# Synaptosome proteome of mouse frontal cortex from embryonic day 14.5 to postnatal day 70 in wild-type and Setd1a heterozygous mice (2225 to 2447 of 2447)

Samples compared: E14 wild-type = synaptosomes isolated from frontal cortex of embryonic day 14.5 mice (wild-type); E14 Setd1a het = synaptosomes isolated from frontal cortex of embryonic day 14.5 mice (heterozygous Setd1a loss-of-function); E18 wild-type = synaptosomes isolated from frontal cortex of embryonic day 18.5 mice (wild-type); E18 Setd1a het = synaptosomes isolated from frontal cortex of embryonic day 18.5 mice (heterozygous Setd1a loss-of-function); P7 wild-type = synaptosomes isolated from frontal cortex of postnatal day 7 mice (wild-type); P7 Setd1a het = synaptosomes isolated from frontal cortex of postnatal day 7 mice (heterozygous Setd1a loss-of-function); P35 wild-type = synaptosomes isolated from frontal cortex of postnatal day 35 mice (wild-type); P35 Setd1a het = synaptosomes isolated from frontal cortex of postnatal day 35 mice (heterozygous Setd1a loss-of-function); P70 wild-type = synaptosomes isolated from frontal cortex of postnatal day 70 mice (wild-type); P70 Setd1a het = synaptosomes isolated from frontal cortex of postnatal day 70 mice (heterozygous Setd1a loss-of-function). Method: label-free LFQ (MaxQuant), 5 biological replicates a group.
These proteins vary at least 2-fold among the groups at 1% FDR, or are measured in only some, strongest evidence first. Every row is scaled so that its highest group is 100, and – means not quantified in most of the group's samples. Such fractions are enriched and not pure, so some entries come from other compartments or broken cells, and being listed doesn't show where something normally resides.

Gene	Accession	Description	E14 wild-type	E14 Setd1a het	E18 wild-type	E18 Setd1a het	P7 wild-type	P7 Setd1a het	P35 wild-type	P35 Setd1a het	P70 wild-type	P70 Setd1a het
Ppp1r12c	Q3UMT1	Protein phosphatase 1 regulatory subunit 12C	–	50	60	43	–	92	83	85	93	100
Pard3	Q99NH2	Partitioning defective 3 homolog	70	100	51	39	–	–	–	–	–	–
A0A0G2JEA5	A0A0G2JEA5		–	–	–	35	83	100	–	80	68	–
Hint1	P70349	Adenosine 5'-monophosphoramidase HINT1	52	48	59	88	100	86	61	59	78	83
Mrps9	Q9D7N3	Small ribosomal subunit protein uS9m	78	100	61	63	48	48	43	42	37	35
Mtif2	Q91YJ5	Translation initiation factor IF-2, mitochondrial	100	65	82	47	40	44	66	59	54	55
Hbz	P06467	Hemoglobin subunit zeta	43	100	–	–	–	–	–	–	–	–
Rbx1	P62878	E3 ubiquitin-protein ligase RBX1	82	62	62	88	90	100	55	–	33	46
Tpr	F6ZDS4	Nucleoprotein TPR	100	78	65	100	30	44	–	–	–	–
Nrbp1	Q99J45	Nuclear receptor-binding protein	95	85	–	–	61	–	–	48	–	100
Lypla1	P97823	Acyl-protein thioesterase 1	66	61	57	41	71	53	89	80	100	79
Ccdc124	Q9D8X2	Coiled-coil domain-containing protein 124	82	100	61	74	42	46	–	–	–	–
Cnot7	Q60809	CCR4-NOT transcription complex subunit 7	94	91	77	100	45	–	–	–	–	–
Nudt11/Nudt10	P0C028	Diphosphoinositol polyphosphate phosphohydrolase 3-beta	62	65	90	87	94	100	–	51	48	54
Tmod3	Q9JHJ0	Tropomodulin-3	100	64	68	55	37	41	–	–	–	–
Dnajc9	Q91WN1	DnaJ homolog subfamily C member 9	100	94	45	43	–	–	–	–	–	–
Adck1	Q9D0L4	AarF domain-containing protein kinase 1	56	60	66	49	51	51	85	77	77	100
Pak1ip1	Q9DCE5	p21-activated protein kinase-interacting protein 1	100	56	47	35	–	–	–	–	–	–
Eci1	P42125	Enoyl-CoA delta isomerase 1, mitochondrial	–	–	96	–	46	–	100	–	–	–
Lta4h	P24527	Leukotriene A-4 hydrolase	57	48	57	69	67	64	80	75	97	100
Dcp1a	Q91YD3	mRNA-decapping enzyme 1A	85	100	51	45	–	–	–	–	–	–
Cnr1	P47746	Cannabinoid receptor 1	–	–	–	–	–	–	47	61	63	100
Cops3	O88543	COP9 signalosome complex subunit 3	81	100	70	85	57	55	46	51	70	62
Purg	Q8R4E6	Purine-rich element-binding protein gamma	–	–	51	41	83	74	78	100	92	73
Tbce	Q8CIV8	Tubulin-specific chaperone E	–	41	52	53	100	84	–	–	62	–
Smc3	Q9CW03	Structural maintenance of chromosomes protein 3	100	82	38	39	–	33	–	–	–	–
Cdk6	Q64261	Cyclin-dependent kinase 6	100	54	–	34	–	–	–	–	–	–
Dnajc2	P54103	DnaJ homolog subfamily C member 2	90	100	51	54	–	43	–	–	–	–
Camlg	P49070	Guided entry of tail-anchored proteins factor CAMLG	55	68	60	71	60	100	32	45	36	45
Camk4	P08414	Calcium/calmodulin-dependent protein kinase type IV	–	–	–	–	100	93	71	67	70	58
Lztfl1	Q9JHQ5	Leucine zipper transcription factor-like protein 1	78	85	94	100	70	65	–	55	–	47
Snrpf	P62307	Small nuclear ribonucleoprotein F	100	64	73	89	50	35	–	–	–	–
Mrps27	Q8BK72	Small ribosomal subunit protein mS27	84	100	54	60	52	48	57	63	52	61
Pmpca	Q9DC61	Mitochondrial-processing peptidase subunit alpha	100	87	69	47	37	45	50	56	58	71
Plxnd1	Q3UH93	Plexin-D1	39	–	39	40	57	100	61	63	53	44
Mecr	Q9DCS3	Enoyl-[acyl-carrier-protein] reductase, mitochondrial	56	71	64	40	66	57	90	98	86	100
Uchl3/Uchl4	Q9JKB1	Ubiquitin carboxyl-terminal hydrolase isozyme L3	29	30	43	57	30	47	42	52	57	100
Zyx	Q62523	Zyxin	75	100	62	76	73	92	60	61	48	61
Dctn6	Q9WUB4	Dynactin subunit 6	45	39	73	66	93	100	75	77	68	61
Lig1	P37913	DNA ligase 1	100	71	42	40	–	–	–	–	–	–
Gpc6	Q9R087	Glypican-6	54	100	45	41	32	46	–	–	–	–
Gfpt1	P47856	Glutamine--fructose-6-phosphate aminotransferase [isomerizing] 1	–	36	–	30	42	100	39	54	57	45
Mtss2	Q6P9S0	Protein MTSS 2	–	–	–	–	92	100	64	71	54	48
Niban2	Q8R1F1	Protein Niban 2	72	72	81	81	100	92	–	–	43	–
Cops5	O35864	COP9 signalosome complex subunit 5	58	60	48	67	64	54	90	76	100	95
Tm9sf2	P58021	Transmembrane 9 superfamily member 2	93	53	38	29	44	68	63	92	87	100
Slc4a8	Q8JZR6	Electroneutral sodium bicarbonate exchanger 1	–	–	35	–	59	73	66	100	85	99
Rufy3	A0A0G2JFT8	RUN and FYVE domain containing 3	49	46	71	98	100	64	–	–	–	–
Acadvl	P50544	Very long-chain specific acyl-CoA dehydrogenase, mitochondrial	92	68	74	41	56	62	100	93	93	85
Serpina1e	Q00898	Alpha-1-antitrypsin 1-5	–	–	73	40	–	–	–	–	100	47
Pitpnc1	Q8K4R4	Cytoplasmic phosphatidylinositol transfer protein 1	–	36	61	83	89	100	74	90	73	92
Comtd1	Q8BIG7	Catechol O-methyltransferase domain-containing protein 1	–	–	46	40	75	46	64	64	100	68
Uqcrq	Q9CQ69	Cytochrome b-c1 complex subunit 8	57	47	100	30	53	90	41	40	43	45
Fgg	Q8VCM7	Fibrinogen gamma chain	51	89	64	100	–	–	37	33	37	33
Tbl2	Q9R099	Transducin beta-like protein 2	81	100	48	45	38	–	52	51	63	56
Ipo11	Q8K2V6	Importin-11	100	–	–	33	–	–	–	–	–	–
Mt3	P28184	Metallothionein-3	36	–	53	44	34	37	100	79	55	57
Nck2	O55033	Cytoplasmic protein NCK2	47	51	100	81	61	56	46	44	52	48
Ap2s1	P62743	AP-2 complex subunit sigma	–	–	44	–	–	–	96	–	100	–
Psmb4	P99026	Proteasome subunit beta type-4	92	74	84	100	71	53	46	47	64	79
Mat2a	Q3THS6	S-adenosylmethionine synthase isoform type-2	100	89	78	87	47	53	65	70	72	75
Sorl1	O88307	Sortilin-related receptor	48	65	52	45	61	52	73	74	100	83
Nit2	Q9JHW2	Omega-amidase NIT2	74	51	57	72	100	67	64	49	52	46
Zfyve1	Q810J8	Zinc finger FYVE domain-containing protein 1	–	49	–	–	–	–	99	100	84	97
Dgke	Q9R1C6	Diacylglycerol kinase epsilon	46	54	74	66	77	77	85	84	98	100
Trmt2a	Q8BNV1	tRNA (uracil-5-)-methyltransferase homolog A	100	98	61	62	62	49	–	–	–	–
Plgrkt	Q9D3P8	Plasminogen receptor (KT)	43	85	100	90	41	36	42	50	–	–
Tmcc2	Q80W04	Transmembrane and coiled-coil domains protein 2	67	47	84	93	93	100	56	65	80	64
Psmd9	Q9CR00	26S proteasome non-ATPase regulatory subunit 9	–	–	67	100	83	97	42	50	75	83
Wdr48	Q8BH57	WD repeat-containing protein 48	59	61	50	56	44	41	79	83	100	89
Taok1	Q5F2E8	Serine/threonine-protein kinase TAO1	77	46	62	59	94	100	73	63	–	62
Mrpl55	Q9CZ83	Large ribosomal subunit protein mL55	74	100	73	64	56	51	–	–	44	–
Sf3b1	Q99NB9	Splicing factor 3B subunit 1	98	93	61	100	39	–	–	–	–	–
Pcdh19	Q80TF3	Protocadherin-19	45	47	66	55	75	100	–	–	–	–
Mia2	Q91ZV0	Melanoma inhibitory activity protein 2	100	74	40	41	–	49	–	–	–	–
Dner	Q8JZM4	Delta and Notch-like epidermal growth factor-related receptor	–	–	70	72	100	89	–	–	–	44
Cpne1	Q8C166	Copine-1	90	100	97	68	54	45	77	73	78	81
Srpra	Q9DBG7	Signal recognition particle receptor subunit alpha	77	100	30	45	34	37	–	–	–	–
Luc7l	Q9CYI4	Putative RNA-binding protein Luc7-like 1	91	80	71	100	47	57	–	–	–	–
Trir	Q9D735	Telomerase RNA component interacting RNase	79	100	80	66	41	–	–	–	–	–
Cdk2/Cdk3	P97377	Cyclin-dependent kinase 2	100	72	42	–	–	–	–	–	–	–
Ptp4a1	Q63739	Protein tyrosine phosphatase type IVA 1	–	–	57	–	45	53	76	90	100	90
Msh2	P43247	DNA mismatch repair protein Msh2	100	98	46	51	–	–	–	–	–	–
Dnm2	P39054	Dynamin-2	54	85	38	71	62	41	76	66	100	78
Ufl1	Q8CCJ3	E3 UFM1-protein ligase 1	100	86	54	52	48	–	57	–	57	46
Arhgap5	P97393	Rho GTPase-activating protein 5	–	–	–	–	–	40	76	100	77	91
Gatm	Q9D964	Glycine amidinotransferase, mitochondrial	–	–	54	43	94	100	–	–	–	–
Vamp7	P70280	Vesicle-associated membrane protein 7	97	100	84	94	42	–	41	76	80	87
Sdf2l1	Q9ESP1	Stromal cell-derived factor 2-like protein 1	96	100	44	47	–	–	–	–	–	–
Picalm	Q7M6Y3	Phosphatidylinositol-binding clathrin assembly protein	67	66	46	49	55	68	79	73	100	88
Tmem181a	Q3U3W2	Transmembrane protein 181A	81	68	65	83	80	100	48	59	45	42
Tnpo2	Q99LG2	Transportin-2	38	41	41	80	100	68	53	54	55	52
Iscu	Q9D7P6	Iron-sulfur cluster assembly enzyme ISCU	69	73	53	59	48	48	76	100	72	88
Timm22	Q9CQ85	Mitochondrial import inner membrane translocase subunit Tim22	49	61	67	59	100	60	89	99	79	82
Cirbp	P60824	Cold-inducible RNA-binding protein	65	100	75	61	48	65	46	46	34	29
Rhoa	Q9QUI0	Transforming protein RhoA	66	100	76	66	52	57	53	47	33	50
Itpa	Q9D892	Inosine triphosphate pyrophosphatase	78	63	69	100	81	66	61	45	60	81
Pbdc1	Q9D0B6	Protein PBDC1	100	71	43	65	42	43	41	–	–	–
Usp19	Q3UJD6	Ubiquitin carboxyl-terminal hydrolase 19	100	62	45	52	56	53	–	–	–	–
Mrpl16	Q99N93	Large ribosomal subunit protein uL16m	59	100	46	50	47	48	43	38	–	44
Tfam	P40630	Transcription factor A, mitochondrial	62	92	64	40	30	38	42	45	72	100
Slc25a20	Q9Z2Z6	Mitochondrial carnitine/acylcarnitine carrier protein	100	99	96	70	63	62	49	50	54	60
Srgap1	Q91Z69	SLIT-ROBO Rho GTPase-activating protein 1	45	52	70	72	81	100	–	–	–	–
Serpina3k	P07759	Serine protease inhibitor A3K	–	–	–	–	–	–	48	38	100	77
Ccdc177	Q3UHB8	Coiled-coil domain-containing protein 177	52	–	49	–	46	–	67	64	82	100
Grpel1	Q99LP6	GrpE protein homolog 1, mitochondrial	99	100	75	58	93	82	75	44	56	45
Scp2	P32020	Sterol carrier protein 2	74	100	59	58	41	68	58	66	53	52
Vamp3	P63024	Vesicle-associated membrane protein 3	85	100	39	49	–	–	–	60	72	50
Ubfd1	Q78JW9	Ubiquitin domain-containing protein UBFD1	67	100	55	96	75	80	72	64	36	36
Q8C3W1	Q8C3W1	Uncharacterized protein C1orf198 homolog	49	46	51	61	60	63	61	70	74	100
Vps39	Q8R5L3	Vam6/Vps39-like protein	81	100	93	74	60	59	51	46	45	53
Sf3a3	Q9D554	Splicing factor 3A subunit 3	90	100	69	80	44	42	–	–	–	–
Lypla2	Q9WTL7	Acyl-protein thioesterase 2	44	35	47	64	87	100	68	57	66	63
Ndufaf2	Q59J78	NADH dehydrogenase [ubiquinone] 1 alpha subcomplex assembly factor 2	100	89	77	53	50	52	48	58	57	58
Atl3	Q91YH5	Atlastin-3	66	71	44	38	–	69	100	84	98	99
Hnrnpul2	Q00PI9	Heterogeneous nuclear ribonucleoprotein U-like protein 2	63	50	75	100	52	38	37	33	43	33
Prpsap2	Q8R574	Phosphoribosyl pyrophosphate synthase-associated protein 2	100	91	72	68	99	72	56	46	80	76
Rab6b	P61294	Ras-related protein Rab-6B	–	43	64	62	97	98	100	–	91	76
Sf1	Q64213	Splicing factor 1	50	100	67	83	–	64	34	40	41	41
Pisd	Q8BSF4	Phosphatidylserine decarboxylase proenzyme, mitochondrial	73	83	56	45	–	89	90	–	100	–
Ncam1	A0A0A6YY91	Neural cell adhesion molecule 1	38	51	66	63	60	80	83	100	90	96
Rap1b	Q99JI6	Ras-related protein Rap-1b	48	42	48	50	42	44	70	61	84	100
Gpx7	Q99LJ6	Glutathione peroxidase 7	41	69	60	100	88	82	–	–	–	–
Shmt1	P50431	Serine hydroxymethyltransferase, cytosolic	85	100	60	46	–	–	–	–	–	–
Myef2	Q8C854	Myelin expression factor 2	72	–	100	93	38	39	–	–	–	–
Snrpa	Q62189	U1 small nuclear ribonucleoprotein A	66	100	67	61	51	–	40	–	38	40
Tbca	P48428	Tubulin-specific chaperone A	44	40	58	100	39	40	–	–	–	–
Fzd2	Q9JIP6	Frizzled-2	100	–	46	46	–	–	–	–	–	–
Rnaseh2a	Q9CWY8	Ribonuclease H2 subunit A	87	100	46	50	–	–	–	–	–	–
Tmem132b	F7BAB2	Transmembrane protein 132B	–	–	60	52	53	49	100	65	61	73
Pds5a	Q6A026	Sister chromatid cohesion protein PDS5 homolog A	100	70	82	67	–	42	–	–	–	–
Nos1	Q9Z0J4	Nitric oxide synthase 1	–	–	67	67	81	100	51	55	50	50
Vps28	Q9D1C8	Vacuolar protein sorting-associated protein 28 homolog	72	85	73	100	60	47	55	51	52	53
Gfm1	Q8K0D5	Elongation factor G, mitochondrial	80	100	55	44	56	44	75	78	56	51
Slirp	Q9D8T7	SRA stem-loop-interacting RNA-binding protein, mitochondrial	64	84	62	47	49	100	45	40	50	45
Nedd1	P33215	Protein NEDD1	95	100	45	–	–	–	–	–	–	–
Mrps18a	Q99N85	Large ribosomal subunit protein mL66	90	100	73	75	58	65	–	49	–	–
Sub1	P11031	Activated RNA polymerase II transcriptional coactivator p15	79	65	75	100	56	–	48	67	56	58
Cacna2d2	Q6PHS9	Voltage-dependent calcium channel subunit alpha-2/delta-2	47	63	100	99	57	58	94	94	84	93
Kdm3b	Q6ZPY7	Lysine-specific demethylase 3B	–	100	41	49	–	–	–	–	–	–
Celf1	P28659	CUGBP Elav-like family member 1	85	100	69	59	42	51	–	48	59	62
Fndc3a	Q8BX90	Fibronectin type-III domain-containing protein 3A	96	100	65	50	57	48	–	–	46	–
Zbtb18	Q9WUK6	Zinc finger and BTB domain-containing protein 18	57	49	93	100	73	83	–	–	–	–
Bcat1	P24288	Branched-chain-amino-acid aminotransferase, cytosolic	62	59	47	69	47	61	59	65	75	100
Srsf7	Q8BL97	Serine/arginine-rich splicing factor 7	59	55	100	–	76	–	–	–	–	–
Mff	Q6PCP5	Mitochondrial fission factor	49	54	73	71	83	71	86	79	80	100
Dclk1	Q9JLM8	Serine/threonine-protein kinase DCLK1	–	–	45	53	93	100	–	55	–	–
Ctsz	Q9WUU7	Cathepsin Z	62	100	53	58	–	36	–	–	–	–
Mtpn	P62774	Myotrophin	–	–	–	31	100	88	45	47	35	51
Fam114a2	Q8VE88	Protein FAM114A2	100	70	64	62	53	43	51	46	–	68
Srgap2	Q91Z67	SLIT-ROBO Rho GTPase-activating protein 2	48	46	70	93	99	100	–	–	–	–
Epb41l5	Q8BGS1	Band 4.1-like protein 5	90	100	50	80	–	–	–	–	–	–
Ufd1	P70362	Ubiquitin recognition factor in ER-associated degradation protein 1	57	63	94	65	68	100	53	52	43	48
Slc27a1	Q60714	Long-chain fatty acid transport protein 1	47	58	69	57	100	70	77	71	64	67
Mrps22	Q9CXW2	Small ribosomal subunit protein mS22	100	100	61	60	45	50	51	60	56	55
Map1lc3a	Q91VR7	Microtubule-associated protein 1 light chain 3 alpha	49	44	100	94	100	100	71	71	82	70
Ttn	A2ASS6	Titin	43	66	59	77	52	81	75	75	100	44
Vps35l	Q8BWQ6	VPS35 endosomal protein-sorting factor-like	72	100	71	67	56	48	43	45	42	47
Klhl9/Klhl13	Q6ZPT1	Kelch-like protein 9	100	86	59	–	–	49	–	–	–	–
Naa35	Q6PHQ8	N-alpha-acetyltransferase 35, NatC auxiliary subunit	100	85	61	67	60	61	56	–	46	–
Rbbp7	Q60973	Histone-binding protein RBBP7	100	88	63	59	44	44	47	–	–	–
Actl6a	Q9Z2N8	Actin-like protein 6A	100	73	68	52	–	–	–	–	–	–
Hspbp1	Q99P31	Hsp70-binding protein 1	74	73	74	92	100	85	–	–	48	–
Dicer1	Q8R418	Endoribonuclease Dicer	100	91	52	50	46	54	–	–	–	–
Yes1	Q04736	Tyrosine-protein kinase Yes	87	100	62	59	49	61	61	74	–	54
Arl8b	Q9CQW2	ADP-ribosylation factor-like protein 8B	–	–	–	–	42	46	68	45	100	68
Eloc	P83940	Elongin-C	59	69	60	100	57	57	45	55	44	55
Arf5	P84084	ADP-ribosylation factor 5	66	69	47	82	66	91	85	100	83	80
Ptpn5	P54830	Tyrosine-protein phosphatase non-receptor type 5	–	–	–	50	–	58	77	70	78	100
Mindy1	Q76LS9	Ubiquitin carboxyl-terminal hydrolase MINDY-1	56	71	56	100	74	69	–	62	51	44
Mrpl23	O35972	Large ribosomal subunit protein uL23m	75	100	69	68	53	49	–	–	–	–
Gnl3	Q8CI11	Guanine nucleotide-binding protein-like 3	94	100	46	45	–	–	–	–	–	–
Cdc23	Q8BGZ4	Cell division cycle protein 23 homolog	100	85	51	55	–	–	–	–	46	–
Ehbp1	Q69ZW3	EH domain-binding protein 1	46	45	68	73	83	86	53	54	70	100
Fam120c	Q8C3F2	Constitutive coactivator of PPAR-gamma-like protein 2	57	59	85	83	100	82	59	73	48	76
Ube4b	Q9ES00	Ubiquitin conjugation factor E4 B	100	82	57	74	50	56	–	–	50	47
Slc1a5	P51912	Neutral amino acid transporter B(0)	52	65	50	–	–	100	90	–	–	96
Mrpl19	Q9D338	Large ribosomal subunit protein bL19m	75	100	73	54	81	81	58	–	46	57
Dtd1	Q9DD18	D-aminoacyl-tRNA deacylase 1	–	–	47	53	56	58	77	60	94	100
Gad1	P48318	Glutamate decarboxylase 1	–	–	–	–	–	–	100	81	85	74
Golt1b	Q9CR60	Vesicle transport protein GOT1B	100	91	96	–	48	66	–	–	–	–
Neto2	Q8BNJ6	Neuropilin and tolloid-like protein 2	50	54	–	100	97	–	–	–	–	–
Crebbp	P45481	Histone lysine acetyltransferase CREBBP	100	91	85	87	56	52	–	–	–	–
Acot13	Q9CQR4	Acyl-coenzyme A thioesterase 13	–	–	–	–	–	–	38	96	100	97
Gpr37l1	Q99JG2	G-protein coupled receptor 37-like 1	–	–	–	–	–	–	78	89	100	100
Vwa8	Q8CC88	von Willebrand factor A domain-containing protein 8	–	–	–	–	–	–	61	68	68	100
Mmgt1	Q8K273	ER membrane protein complex subunit 5	–	100	–	–	–	–	–	43	–	–
Lrrfip1	E9Q9T1	Leucine rich repeat (in FLII) interacting protein 1	–	–	54	62	86	75	91	–	100	87
Ybx3	Q9JKB3	Y-box-binding protein 3	99	100	63	77	82	67	–	–	–	–
Vamp1	Q62442	Vesicle-associated membrane protein 1	–	–	–	–	–	–	78	73	100	100
Naa10/Naa11	Q9QY36	N-alpha-acetyltransferase 10	93	100	76	69	52	–	–	–	–	–
Rps29	P62274	Small ribosomal subunit protein uS14	54	93	100	73	–	–	37	–	–	–
Mapre3	Q6PER3	Microtubule-associated protein RP/EB family member 3	–	–	–	–	–	–	–	65	63	100
Lin7a	Q8JZS0	Protein lin-7 homolog A	–	–	–	–	–	–	100	93	89	92
Myh14	Q6URW6	Myosin-14	–	–	–	–	–	–	99	81	100	82
Stmn3	O70166	Stathmin-3	58	64	84	83	93	100	–	–	–	–
Clta	O08585	Clathrin light chain A	–	61	–	59	–	–	–	93	–	100
Septin5	A0A338P769	Septin	–	–	–	–	–	–	72	86	100	91
Sf3a2	Q62203	Splicing factor 3A subunit 2	87	100	62	79	–	–	–	–	–	–
Sytl2	Q99N50	Synaptotagmin-like protein 2	–	–	–	–	–	–	100	–	–	85
Pip4k2a	O70172	Phosphatidylinositol 5-phosphate 4-kinase type-2 alpha	–	–	–	–	–	–	86	–	100	100
Capzb	P47757	F-actin-capping protein subunit beta	–	–	81	–	100	91	85	65	–	–
Atp5pf	P97450	ATP synthase peripheral stalk subunit F6, mitochondrial	–	–	–	–	–	–	74	92	100	95
Cadps2	Q8BYR5	Calcium-dependent secretion activator 2	–	–	–	–	–	–	73	85	97	100
Synpr	Q8BGN8	Synaptoporin	–	–	–	–	–	–	99	91	99	100
Fam241b	Q9D882	Protein FAM241B	71	71	100	95	–	–	–	–	–	–
Mag	P20917	Myelin-associated glycoprotein	–	–	–	–	–	–	96	98	88	100
Kcna2	P63141	Potassium voltage-gated channel subfamily A member 2	–	–	–	–	–	–	91	79	100	95
Specc1l	Q2KN98	Cytospin-A	98	100	91	84	80	77	–	–	–	–
Lrch4	Q921G6	Leucine-rich repeat and calponin homology domain-containing protein 4	–	100	–	69	–	–	–	–	–	–
Opa3	Q505D7	Optic atrophy 3 protein homolog	–	–	–	–	–	–	91	87	98	100
Armh3	Q6PD19	Armadillo-like helical domain-containing protein 3	79	83	100	–	–	–	–	–	–	–
Tmsb10	Q6ZWY8	Thymosin beta-10	76	77	75	100	75	81	–	–	–	–
Ccdc6	D3YZP9	Coiled-coil domain-containing protein 6	86	82	74	86	100	–	–	–	–	–
Tspan7	Q62283	Tetraspanin-7	–	–	–	–	–	–	100	92	87	86
Rpl28	P41105	Large ribosomal subunit protein eL28	92	100	–	75	–	–	–	–	–	–
Pvalb	P32848	Parvalbumin alpha	–	–	–	–	–	–	100	93	78	82
Mog	Q61885	Myelin-oligodendrocyte glycoprotein	–	–	–	–	–	–	93	100	94	79
Satb2/Satb1	Q8VI24	DNA-binding protein SATB2	–	–	100	86	–	–	–	–	–	–
Kif7	B7ZNG0	Kinesin-like protein KIF7	82	100	–	–	–	–	–	–	–	–
Ptma	P26350	Prothymosin alpha	100	94	90	96	–	–	–	–	–	–
Pp2d1	Q8BVT6	Protein phosphatase 2C-like domain-containing protein 1	–	–	–	–	–	–	99	–	100	100
Ndufa3	Q9CQ91	NADH dehydrogenase [ubiquinone] 1 alpha subcomplex subunit 3	–	–	–	–	–	–	–	–	–	100